**Rat liver proteome after 90 days on casein, fish, chicken, pork or beef protein diets**

Male Sprague-Dawley rats were fed semisynthetic diets for 90 days. The diets differed only in their protein source: casein, the usual reference protein in rodent diets, or protein isolated from fish, chicken, pork or beef. Liver proteins were compared across the diet groups using iTRAQ isobaric labelling and LC-MS/MS.

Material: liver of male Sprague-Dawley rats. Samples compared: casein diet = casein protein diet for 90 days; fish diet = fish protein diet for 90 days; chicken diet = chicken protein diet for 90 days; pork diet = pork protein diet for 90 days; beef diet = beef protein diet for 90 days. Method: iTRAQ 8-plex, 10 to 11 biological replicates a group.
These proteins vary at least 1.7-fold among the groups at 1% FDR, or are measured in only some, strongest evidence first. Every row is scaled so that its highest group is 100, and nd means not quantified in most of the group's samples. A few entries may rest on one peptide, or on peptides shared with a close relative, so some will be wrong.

Symbol,Protein id,Name,casein diet,fish diet,chicken diet,pork diet,beef diet
Sult1a1,P17988,Sulfotransferase 1A1,100,85,54,36,52
Urad,M0RCU5,Protein Urad,100,65,32,30,35
Gstm2,P08010,Glutathione S-transferase Mu 2,100,59,38,34,39
Cox5a,P11240,"Cytochrome c oxidase subunit 5A, mitochondrial",51,68,87,100,73
H4c2,P62804,Histone H4,100,92,48,31,53
Hnrnpab,Q9QX80,CArG-binding factor A,49,50,89,100,87
Gstm1,Q6LDP3,Rat glutathione S-transferase,100,80,49,50,44
Aldh7a1,Q64057,Alpha-aminoadipic semialdehyde dehydrogenase,100,83,51,53,53
Gm2a,Q6IN37,GM2 ganglioside activator,39,61,80,100,79
Itga1,P18614,Integrin alpha-1,100,86,71,52,73
Fabp1,P02692,"Fatty acid-binding protein, liver",52,65,82,100,83
Tkfc,Q4KLZ6,Triokinase/FMN cyclase,100,92,89,87,52
Prdx5,D3ZEN5,"Peroxiredoxin-5, mitochondrial",55,65,96,100,85
Itgb1,P49134,Integrin beta-1,100,91,88,50,76
Ppia,P10111,Peptidyl-prolyl cis-trans isomerase A,54,57,88,100,80
Cstb,P01041,Cystatin-B,55,64,86,100,83
Alcam,O35112,CD166 antigen,93,100,71,51,81
Cyb5a,D4A1G4,Cytochrome b5,100,89,69,57,83

The sulfotransferase Sult1a1 and the glutathione S-transferases Gstm1 and Gstm2 are highest on the casein diet and markedly lower on the chicken, pork and beef diets. This fits the idea that the protein source alters phase II detoxification in the liver. In contrast, several proteins peak on the pork diet, including cytochrome c oxidase subunit Cox5a, liver fatty acid-binding protein Fabp1, Prdx5 and cyclophilin A (Ppia).